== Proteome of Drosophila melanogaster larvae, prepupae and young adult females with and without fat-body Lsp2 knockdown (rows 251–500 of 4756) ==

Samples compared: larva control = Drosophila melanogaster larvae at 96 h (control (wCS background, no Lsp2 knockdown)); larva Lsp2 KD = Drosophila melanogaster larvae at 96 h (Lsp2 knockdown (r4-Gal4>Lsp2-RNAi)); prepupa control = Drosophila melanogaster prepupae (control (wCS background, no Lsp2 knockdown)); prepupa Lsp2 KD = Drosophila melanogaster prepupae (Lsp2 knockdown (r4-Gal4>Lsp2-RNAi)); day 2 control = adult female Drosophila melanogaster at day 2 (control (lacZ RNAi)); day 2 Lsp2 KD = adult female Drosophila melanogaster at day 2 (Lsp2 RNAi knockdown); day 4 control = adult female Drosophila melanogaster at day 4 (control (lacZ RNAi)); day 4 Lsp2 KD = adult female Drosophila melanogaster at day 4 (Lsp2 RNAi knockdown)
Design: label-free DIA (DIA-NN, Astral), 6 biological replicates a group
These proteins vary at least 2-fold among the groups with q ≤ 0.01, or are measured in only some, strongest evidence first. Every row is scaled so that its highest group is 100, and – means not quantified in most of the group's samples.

gene	protein id	name	larva control	larva Lsp2 KD	prepupa control	prepupa Lsp2 KD	day 2 control	day 2 Lsp2 KD	day 4 control	day 4 Lsp2 KD
TotC	Q8IN43	Protein Turandot C	–	2	1	12	3	1	15	100
CT42567	Q5BIE4	Putative inorganic phosphate cotransporter	76	100	5	4	8	7	25	20
Dmel\CG31140	Q7KS34	Diacylglycerol kinase	14	20	8	7	94	93	96	100
Dmel\CG10814	Q7K4A8	LP01339p	24	19	10	100	–	–	–	<1
Cap-D3	Q9VMQ4	Condensin-2 complex subunit	53	–	85	100	5	6	4	5
CG14818	O97420	UPF0184 protein CG14818	100	95	19	22	4	4	4	4
Ipp	Q9VFP6	Inositol polyphosphate 1-phosphatase	15	17	7	8	82	79	99	100
CG14762-RA	D0Z756	MIP14966p	7	6	5	5	94	100	84	99
Phk-3	Q9W0X2	GEO07322p1	89	75	100	87	10	10	7	7
epsilonTry	P35005	Trypsin epsilon	100	39	2	3	2	3	–	–
naz	Q8SZ46	Nazgul, isoform A	–	–	7	8	91	84	86	100
Dmel\CG14275	Q9VLP1	GEO08095p1	7	–	22	20	100	95	88	84
brat	Q8MQJ9	Protein brain tumor	24	24	100	80	7	9	5	7
Arl1	P25160	ADP-ribosylation factor-like protein 1	5	–	73	78	95	100	93	100
Pxn	Q9VZZ4	Peroxidasin	27	29	56	100	9	9	7	7
nAChRbeta3	Q9VPQ8	Nicotinic acetylcholine receptor beta 3 (Dbeta3) subunit	24	100	17	40	9	8	7	7
RH61753p	Q8SY69	MICOS complex subunit MIC10	90	100	8	7	72	79	68	76
Baldspot	Q9VV87	Very long chain fatty acid elongase 6	6	5	55	100	18	20	26	27
Achl	A1Z9R1	Achilles, isoform A	–	–	100	86	45	46	9	5
Rab32	A1Z7S3	Rab32, isoform B	7	12	8	15	100	87	98	89
AstC	Q95NV8	Allatostatin C, isoform B	–	–	6	5	86	81	95	100
Dmel\CG9701	Q9VV98	Cytosolic beta-glucosidase	100	35	52	42	8	7	8	8
Tango9	Q9VGF5	LP09696p	7	–	55	100	11	10	11	9
Ggamma30A	Q9NFZ3	Guanine nucleotide-binding protein subunit gamma-e	14	15	7	7	83	86	98	100
Dmel\CG12531	M9PHM0	Uncharacterized protein, isoform B	–	–	4	6	100	95	92	97
Dmel\CG10226	Q9VRW2	Uncharacterized protein, isoform A	20	29	6	5	71	65	100	97
prel	Q9V579	Protein preli-like	76	100	10	12	8	7	11	10
exu	P28750	Maternal protein exuperantia	25	30	100	18	3	3	4	3
nSyb	Q9W0C1	Neuronal synaptobrevin	–	–	7	8	86	92	93	100
Whamy	A0A0B4KH08	WHAMM and JMY related, isoform D	67	85	46	100	3	4	5	–
Ktl	Q9VDH3	GH08630p	17	–	7	4	76	100	85	98
Abcd1	Q7JUN3	ATP-binding cassette sub-family D member 1	93	100	27	25	8	10	8	8
RpL35	Q9W499	60S ribosomal protein L35	7	7	100	72	15	17	16	16
Tim9a	Q9VYD7	Mitochondrial import inner membrane translocase subunit Tim9	69	100	21	26	8	9	10	10
Srg1	Q9VC22	GEO12018p1	55	32	100	51	2	2	–	–
Polr2H	Q9VNZ3	DNA-directed RNA polymerases I, II, and III subunit RPABC3	72	100	34	31	5	7	6	6
gas	Q9W243	carboxylesterase	14	30	16	100	8	7	9	8
Vha14-1	Q24583	V-type proton ATPase subunit F 1	80	100	12	8	8	10	10	11
Cpr49Ag	A1Z8Z3	Cuticular protein 49Ag	10	8	13	12	100	82	92	95
Obp44a	Q7K084	Odorant-binding protein 44a, isoform A	8	8	17	14	97	93	93	100
Dmel\CG17597	Q9VJ44	propanoyl-CoA C-acyltransferase	100	33	25	25	8	8	8	8
EndoB	Q8SYD9	Endophilin B, isoform A	27	30	11	8	84	89	88	100
ATPsynbeta	Q05825	ATP synthase subunit beta, mitochondrial	9	8	77	63	95	100	99	95
Dmel\CG3594	Q9W108	FI01540p	83	100	32	30	8	8	7	7
LSm3	Q8IMX8	U6 snRNA-associated Sm-like protein LSm3	100	73	20	12	3	–	3	2
cold	Q9VPR7	UPAR/Ly6 domain-containing protein cold	7	–	23	19	88	80	84	100
ChAT	P07668	Choline O-acetyltransferase	–	–	4	5	100	93	95	97
Dmel\CG4734	A1Z9B8	CG4734 protein	100	45	3	3	–	–	–	–
miple2	M9PDI0	Midkine and pleiotrophin 2, isoform D	35	25	100	68	10	10	8	9
amon	Q9VBC7	Neuroendocrine convertase 2	–	–	7	9	77	73	87	100
Cyp4p3	Q9V559	Probable cytochrome P450 4p3	46	100	45	76	8	11	11	12
CRMP	Q9V3N7	dihydropyrimidinase	13	14	9	8	98	91	98	100
Zasp66	Q95TZ7	GH19182p	11	7	60	49	96	83	88	100
CG40498-RF	A8Y4V5	FI20903p1	11	19	7	6	100	95	85	97
Dmel\CG11400	Q7JV39	GH01142p	14	–	11	8	100	71	84	62
Dmel\CG4467	Q0KI25	Uncharacterized protein, isoform B	–	–	8	8	100	100	86	88
Pgant1	Q6WV20	Polypeptide N-acetylgalactosaminyltransferase 1	100	79	69	53	11	13	8	8
BcDNA:RH42907	Q8IQB7	MIP21654p	8	9	21	27	82	100	57	79
Dmel\CG13962	Q9VIR7	Uncharacterized protein, isoform A	12	9	100	79	–	–	<1	–
RpL36	P49630	Large ribosomal subunit protein eL36	93	100	75	61	8	10	9	9
Gat	Q9V4E7	Transporter	12	11	9	8	92	100	94	98
Dmel\CG31676	Q9VII5	GEO08323p1	8	–	13	8	97	100	79	77
Cyp309a1	Q9VQD2	Probable cytochrome P450 309a1	40	52	42	100	8	14	26	21
Dmel\CG12935	Q7JW07	LD08826p	70	100	25	26	9	8	10	10
UQCR-Q	Q9VVH5	Cytochrome b-c1 complex subunit 8	10	8	16	13	100	90	79	83
CG13364	Q9XZS3	Translation machinery-associated protein 7 homolog	97	88	100	94	10	12	9	8
PhLP2	Q8MR62	Phosducin-like protein 2	100	93	26	25	11	11	8	8
Dmel\CG31075	Q9VB96	Uncharacterized protein, isoform A	19	8	100	50	12	12	20	12
CG32543	M9PHI8	Uncharacterized protein, isoform B	–	–	4	5	95	92	93	100
Dpm3	Q2PDR0	Dolichol-phosphate mannosyltransferase subunit 3	100	96	52	54	7	8	11	11
VAChT	O17444	Vesicular acetylcholine transporter	12	32	7	9	89	98	94	100
Dmel\CG8927	Q9VEY0	Uncharacterized protein, isoform C	7	8	15	8	89	90	84	100
Sdc	B7YZN0	Syndecan	99	85	100	80	11	10	8	9
Spp	Q9VPQ7	SD07518p	74	78	80	100	9	11	10	9
Cyp311a1	Q9VYQ7	Probable cytochrome P450 311a1	39	–	12	8	100	100	86	93
Dmel\CG33178	Q8SY97	glutathione transferase	100	95	8	8	15	17	15	19
stai	Q9GQR5	RH02809p	62	40	100	86	32	24	11	9
Dmel\CG31664	M9PC61	Uncharacterized protein, isoform E	97	100	10	8	–	4	4	5
Mlp60A	P53777	Muscle LIM protein 1	100	61	7	4	84	68	71	65
Ubqn	Q9VWD9	Ubiquilin-like protein	100	64	61	49	9	13	10	12
nuf	M9NDQ8	Nuclear fallout, isoform G	92	100	22	23	9	11	9	9
Tsp42Ek	A1Z6U3	IP01824p	30	27	100	64	2	–	–	–
CG33169	Q8SY72	Single-pass membrane and coiled-coil domain-containing protein 4 homolog	98	100	46	38	3	–	–	–
Tom40	Q9U4L6	Mitochondrial import receptor subunit TOM40 homolog 1	79	100	12	9	18	19	24	24
Sclp	Q9VYS0	Leucine-rich repeat protein soc-2 homolog	–	–	100	98	12	9	13	14
Gbeta13F	P26308	Guanine nucleotide-binding protein subunit beta-1	13	16	9	9	100	95	91	97
GstD4	Q9VG96	Glutathione S-transferase D4	80	89	60	100	–	4	–	–
hiro	Q9W0N8	Retinoid-inducible serine carboxypeptidase	100	93	51	44	7	7	10	12
RpS15	A1ZAH8	Small ribosomal subunit protein uS19	100	89	49	34	8	6	13	13
FASN3	Q7PLB8	Fatty acid synthase 3	29	19	100	97	–	–	3	2
Frq1	P37236	Frequenin-1	20	21	9	8	83	100	84	86
flw	Q8T0U6	Serine/threonine-protein phosphatase	51	52	10	8	79	90	93	100
Tsp42Ed	Q7JWV7	Tetraspanin	21	16	72	100	9	10	14	18
Pkc98E	P13678	Protein kinase C	45	48	10	9	92	94	93	100
WUN-like	Q9VNT8	GH04282p	18	100	11	43	8	7	7	8
CT9987	Q9W0J9	GH07301p	61	100	30	37	9	10	17	13
mesh	Q0KHY3	Protein mesh	90	100	65	63	6	3	–	4
CG3224	Q9W3Y0	Zinc finger protein 593 homolog	76	100	19	24	10	9	10	9
Dmel\CG10799	A1Z9B5	IP16508p	29	53	66	100	11	10	10	9
Ugt37B1	Q9VMG1	RE52038p	92	100	6	6	–	–	–	–
GstE6	A1ZB71	Glutathione S transferase E6	7	5	73	69	91	100	78	87
Dmel\CG17109	Q9VCR0	N-acyl-aliphatic-L-amino acid amidohydrolase	25	24	100	90	16	17	17	9
Acox3	Q9VMD7	Acyl-coenzyme A oxidase	100	85	20	20	9	10	9	9
Prosalpha4	P22769	Proteasome subunit alpha type-7-1	100	69	67	61	9	10	12	11
Mct1	Q9W509	EG:103B4.3 protein	34	41	77	100	10	11	10	9
Galphao	P16378	G protein alpha o subunit	13	18	9	9	100	97	88	98
Dmel\CG31313	Q8SZN1	GEO08217p1	40	32	44	100	9	9	13	10
Dmel\CG10467	Q9VRU1	Aldose 1-epimerase	23	15	74	100	12	9	18	10
wun2	Q7KGH1	FI04477p	–	–	7	8	84	89	86	100
kumpel	Q9VBK1	Kin of rumpel, isoform D	67	100	31	47	9	9	9	9
Cyp12a4	Q9VE00	Probable cytochrome P450 12a4, mitochondrial	78	71	100	90	9	10	19	16
Epac	A1Z6P8	Exchange protein directly activated by cAMP, isoform E	34	44	9	10	100	92	97	97
Lac	Q24372	Lachesin	9	9	28	27	83	89	93	100
Dmel\CG31769	Q8SZK5	RH26533p	76	100	52	99	6	8	10	10
Tsp66E	Q9V3E5	Tetraspanin	–	–	3	3	100	78	77	76
Nox	A8DWJ8	NADPH oxidase, isoform C	25	29	35	100	–	5	–	–
Cht6	M9NDS9	Chitinase 6, isoform C	100	91	57	52	15	13	9	12
Pur-alpha	F3YDK4	Purine-rich binding protein-alpha, isoform G	23	21	9	10	100	99	95	93
CG17931	Q9VEW2	Putative SERF-like protein	91	100	21	22	35	34	11	9
Dmel\CG10337	Q9VIU0	ascorbate ferrireductase (transmembrane)	39	100	10	21	–	2	3	–
Dmel\CG34301	Q6IKG0	GEO11065p1	14	7	100	90	2	2	2	2
RpL36A	Q9VLT7	Large ribosomal subunit protein eL42	100	58	10	8	12	15	13	12
Dmel\CG7409	Q9VSA9	CG7409	3	10	1	3	96	100	78	88
Gnpnat	Q9VAI0	Probable glucosamine 6-phosphate N-acetyltransferase	100	89	89	75	9	10	11	10
witty	Q9VLP0	IP04187p	–	–	–	4	100	92	70	74
Daao2	M9NDG8	D-amino acid oxidase 2, isoform B	47	46	5	8	68	100	95	67
Dmel\CG11790	A0A0B4KHU4	Uncharacterized protein, isoform C	–	–	11	8	100	89	89	90
Dmel\CG31373	Q8INL3	Peptide deformylase	13	14	35	100	14	10	9	10
Lcp65Ac	P92181	Cuticle protein DCP2	88	100	16	17	8	11	9	10
CanB2	Q24214	Calcineurin subunit B type 2	11	10	10	10	89	100	78	93
Cpr97Ea	A0A0B4KH84	Cuticular protein 97Ea, isoform B	16	–	14	10	100	93	52	64
Fkbp14	A0A0B4K7C5	peptidylprolyl isomerase	34	31	100	92	10	15	14	14
Arc2	Q7JV70	Activity-regulated cytoskeleton associated protein 2	45	82	31	100	10	12	10	11
trpl	P48994	Transient-receptor-potential-like protein	–	–	–	–	58	100	8	14
Ddrgk1	Q9VDD1	DDRGK domain-containing protein 1	99	100	78	78	10	14	13	12
Plc21C	P25455	1-phosphatidylinositol 4,5-bisphosphate phosphodiesterase classes I and II	–	–	11	10	100	97	95	97
Dgat2	Q7K1C2	Acyltransferase	100	88	32	30	10	10	10	11
Ilp5	Q7KUD5	Insulin-like peptide 5	33	42	6	6	100	97	62	62
p38c	P83100	Putative mitogen-activated protein kinase 14C	14	13	43	100	14	17	8	8
elav	P16914	Protein elav	10	11	15	16	97	92	93	100
Hex-C	Q7JYW9	Phosphotransferase	27	22	10	10	72	72	100	70
BAG2	Q95RY2		–	21	12	8	100	91	80	91
Prosbeta4	Q9VJJ0	Proteasome subunit beta	76	68	75	100	11	10	15	11
Npc2g	Q9VA42	Niemann-Pick type C-2g, isoform A	8	9	100	65	81	75	40	33
Mec2	Q9VWL0	Mec2	27	23	60	100	5	5	5	7
Dmel\CG4586	Q9W3U0	Acyl-coenzyme A oxidase	18	15	92	100	10	11	15	13
HisT	Q7K1D7	Choline/ethanolamine transporter FLVCR1	–	–	6	9	67	69	100	96
ATPsyndelta	Q9W2X6	ATP synthase, delta subunit, isoform A	11	7	43	44	100	88	89	93
Pgant5	Q6WV17	Polypeptide N-acetylgalactosaminyltransferase 5	100	91	58	63	10	10	13	14
CG9231	Q9VW12	UPF0389 protein CG9231	74	100	19	18	11	9	11	10
OtopLc	B7Z0W9	Proton channel OtopLc	–	–	3	4	100	97	94	95
rdgBbeta	Q9U9P7	Cytoplasmic phosphatidylinositol transfer protein 1	100	74	61	55	10	10	15	11
Est-6	P08171	Esterase-6	17	22	10	12	94	100	64	63
cg16820	Q9VK11	GH15921p	8	–	14	12	65	68	92	100
Dmel\CG3106	Q9W322	GH10201p	90	100	4	6	–	–	–	–
Acbp1	Q9VLS4	Acyl-CoA binding protein 1, isoform A	–	–	16	10	100	90	83	99
RpL32	P04359	Large ribosomal subunit protein eL32	4	–	76	43	91	100	96	87
Cpr67B	Q9VSY0	Cuticular protein 67B	35	57	10	10	79	53	98	100
Nepl11	Q9VN01	GH23891p	32	40	12	7	84	90	90	100
Prosbeta2	Q9VUJ1	Proteasome subunit beta	100	76	87	84	10	12	14	14
Vago	Q9VZ35	Protein Vago	–	–	36	100	8	7	12	15
Dmel\CG32603	Q8IR57	RE22786p	6	–	100	81	9	13	7	11
Dmel\CG6891	Q8IQX5	Coactosin-like protein	12	12	74	100	10	10	30	33
Cyp12d1-p	P82712	Probable cytochrome P450 12d1 proximal, mitochondrial	96	45	100	95	11	17	17	10
Rdh1	A1Z729	NADP-retinol dehydrogenase	67	100	32	60	10	11	13	13
Prosbeta1	A0AQH0	Proteasome subunit beta	36	28	100	97	9	10	12	12
Vap33	Q7KVX5	VAMP-associated protein 33kDa, isoform A	10	8	65	100	67	71	67	77
Ms	P61849	Dromyosuppressin	–	–	10	10	98	100	79	88
Dmel\CG1142	Q8STI6	RE53401p	96	100	22	23	10	11	10	10
klg	Q9VCT4	Klingon	–	–	10	12	100	86	90	91
knk	Q9VH23	Knickkopf	100	92	49	46	10	12	13	14
Dmel\CG18327	A1Z9L9	Uncharacterized protein, isoform A	67	100	15	17	25	24	9	11
scf	Q9W0H8	Reticulocalbin-3	59	100	48	82	12	11	11	10
Pex14	Q9VPB8	Peroxisomal membrane protein PEX14	100	77	29	28	10	11	12	13
Tsp42Ej	Q7K3Z2	GH01773p	–	–	9	8	86	77	88	100
EG:103E12.2	Q9W5B4	GH18858p	30	29	82	100	20	26	11	10
CG32795	Q9U1M2	Transmembrane protein 120 homolog	93	100	21	19	10	11	11	11
Prosalpha3	P18053	Proteasome subunit alpha type-4	61	38	98	100	10	12	14	13
P5CDh1	Q9VNX4	Multifunctional fusion protein	14	15	13	10	99	90	95	100
CBP	M9PHB8	Sarcoplasmic calcium-binding protein, isoform C	18	28	100	85	11	10	12	14
Dmel\CG14933	Q9VKE7	GH09228p1	64	100	5	4	17	17	18	20
ox	Q9XY35	Cytochrome b-c1 complex subunit 9	–	–	10	8	100	76	72	74
Spn55B	Q7JV69	SD11922p	11	11	83	100	17	15	16	17
snu	A0A0B4JD13	Snustorr, isoform D	43	46	11	11	71	79	88	100
Dmel\CG7460	Q9VVK1	Uncharacterized protein, isoform B	92	100	30	81	11	13	13	11
Obp83cd	Q9VNL1	Odorant-binding protein 83cd	99	100	26	24	10	12	15	18
Dmel\CG33301	Q9VL46	Uncharacterized protein, isoform A	52	66	99	100	20	19	9	7
Idgf3	Q8MLZ7	Chitinase-like protein Idgf3	19	22	78	100	15	13	11	11
Scamp	Q9VXV6	Secretory carrier-associated membrane protein	9	10	10	15	100	89	88	97
Prosalpha7	Q9V5C6	Proteasome subunit alpha type-3	76	51	100	100	11	11	14	13
anon-38C.22	Q9W5U8	Uncharacterized protein, isoform A	39	100	2	2	–	–	–	–
Dmel\CG30197	Q8MKJ5	GEO08105p1	28	19	20	10	99	78	100	83
CG1672	Q7JX94	phospholipase A2	42	56	53	100	11	11	11	10
Dmel\CG34305	A2VEX9	GEO11102p1	74	82	100	50	5	12	18	14
jagn	Q7K1V5	Protein jagunal	7	–	80	100	45	60	40	44
CG1733	Q960J9	LD47544p	82	100	54	50	–	9	4	4
M7BP	A0A0B4K7U0	Myosin-7a binding protein, isoform M	32	36	15	11	91	100	82	94
moody	M9MS14	Moody, isoform C	–	–	3	9	100	86	100	97
hui	Q7JVV8	CG10200	42	36	82	100	16	17	9	12
Hacd1	Q9VKD2	Very-long-chain (3R)-3-hydroxyacyl-CoA dehydratase	91	100	23	22	11	14	14	12
CG12492	A0A126GV09	Uncharacterized protein, isoform G	–	37	11	10	73	77	95	100
BVRA	M9PE54	Trans-1,2-dihydrobenzene-1,2-diol dehydrogenase	23	–	16	10	77	100	80	56
smp-30	H8F4T3	Regucalcin	14	9	100	74	45	61	80	61
Atpalpha	P13607	Sodium/potassium-transporting ATPase subunit alpha	14	16	11	11	97	94	96	100
EbpIII	Q9W1C9	Ejaculatory bulb-specific protein 3	18	29	12	11	85	100	79	73
CG5340	Q86B83	LD12611p	43	40	77	100	10	10	13	13
PPO2	Q9V521	Phenoloxidase 2	92	56	99	100	11	12	18	11
p8	Q9VKC5	RH17958p	17	–	100	35	7	5	6	5
Npc2b	Q9VFN7	GEO07678p1	–	–	13	6	100	83	74	65
BcDNA:RE63063	Q9VV29	GEO12576p1	–	–	10	5	100	78	65	82
sNPF	Q9VIQ0	Short neuropeptide F	–	–	12	10	75	70	88	100
Cbs	Q9VRD9	Cystathionine beta-synthase	100	97	35	42	12	14	13	11
Hat1	Q0KIB3	Histone acetyltransferase type B catalytic subunit	100	81	81	75	12	13	11	13
Spn42Dc	A1Z6R4	Serpin 42Dc, isoform A	41	16	100	95	12	14	9	9
Phyhd1	Q9VGY8	Phytanoyl-CoA dioxygenase domain-containing protein 1 homolog	8	–	74	50	82	100	48	53
CG31957	Q8IQ13	Probable RNA-binding protein EIF1AD	100	69	17	19	10	12	9	9
Cpr78E	Q9VP00	Cuticular protein 78E	<1	–	100	69	–	–	–	–
Dmel\CG17168	Q9W5Q1	RE68879p	94	100	11	12	25	25	31	30
Nepl3	Q9VMU6	LD31822p	69	80	83	100	11	9	13	14
SkpA	O77430	GEO01111p1	100	74	52	58	11	14	15	17
JYalpha	A8QI34	Sodium/potassium-transporting ATPase subunit alpha	20	–	9	9	97	88	100	100
IA-2	M9PAZ4	IA-2 protein tyrosine phosphatase, isoform E	17	37	14	10	91	89	96	100
Cyp4s3	Q9VXY0	Probable cytochrome P450 4s3	36	61	55	100	11	12	14	14
Dmel\CG6178	Q9VCC6	Luciferin 4-monooxygenase	100	63	51	62	11	13	15	15
Df31	O16043	Anon1A4	100	99	75	77	12	11	14	15
Jon25Bii	Q9VMX8	Jonah 25Bii, isoform A	72	100	5	6	–	–	–	–
RpS3A	P55830	Small ribosomal subunit protein eS1	8	16	94	72	98	100	98	94
CG32920	Q9VEC8	RE23139p1	100	99	47	45	12	11	13	12
TM4SF	A0A0B4KFZ4	Transmembrane 4 superfamily, isoform C	7	16	5	5	97	98	92	100
Dmel\CG8773	Q9VFX0	Aminopeptidase	100	97	25	23	12	12	11	11
Naam	Q9VDU7	nicotinamidase	21	21	11	14	78	88	95	100
Galphaq	P23625	G protein alpha q subunit	11	13	16	14	93	96	97	100
Dmel\CG33493	M9PF28	Uncharacterized protein, isoform B	64	42	94	100	12	12	9	9
Dmel\CG2233	Q9W3L4	GH20802p	33	19	100	78	11	18	20	15
Prosalpha6	P12881	Proteasome subunit alpha type-1	59	39	100	98	12	12	15	14
Dmel\CG2680	Q9W4W5	RE47284p	50	100	15	22	13	12	12	12
l(2)efl	P82147	Protein lethal(2)essential for life	15	13	100	89	15	16	12	12
Dmel\CG6707	Q9VT68	Phosphatidylinositol-4,5-bisphosphate 4-phosphatase	100	75	7	4	96	84	79	84
ihog	Q9VM64	Interference hedgehog	100	92	41	45	8	6	6	7
CG12206	Q9W4S1	Glutaredoxin domain-containing cysteine-rich protein CG12206	100	65	2	1	–	–	–	–
Adgf-A	Q9VVK5	adenosine deaminase	92	100	32	35	12	14	23	23
Sap47	Q960T2	Synapse-associated protein of 47 kDa	16	18	12	12	92	97	99	100
Nepl10	A1Z910	Neprilysin-like 10	21	16	49	100	10	7	12	8
CG7647	Q9VJN0	Carboxypeptidase	43	31	100	92	12	11	12	14
CG18512	Q8IRM1	Uncharacterized protein, isoform E	68	100	11	11	12	16	15	14
RpS11	Q0E9B6	Small ribosomal subunit protein uS17	84	100	14	12	12	13	13	12
Dmel\CG10185	Q9VEZ2	DUF4062 domain-containing protein	–	–	10	6	64	56	92	100
Gpat4	A0A0B4LGJ9	Glycerol-3-phosphate acyltransferase 4, isoform D	100	93	39	36	12	13	12	12
bol	Q24207	Protein boule	–	–	15	10	100	88	93	96
RnrL	P48591	Ribonucleoside-diphosphate reductase large subunit	100	80	98	95	12	13	28	23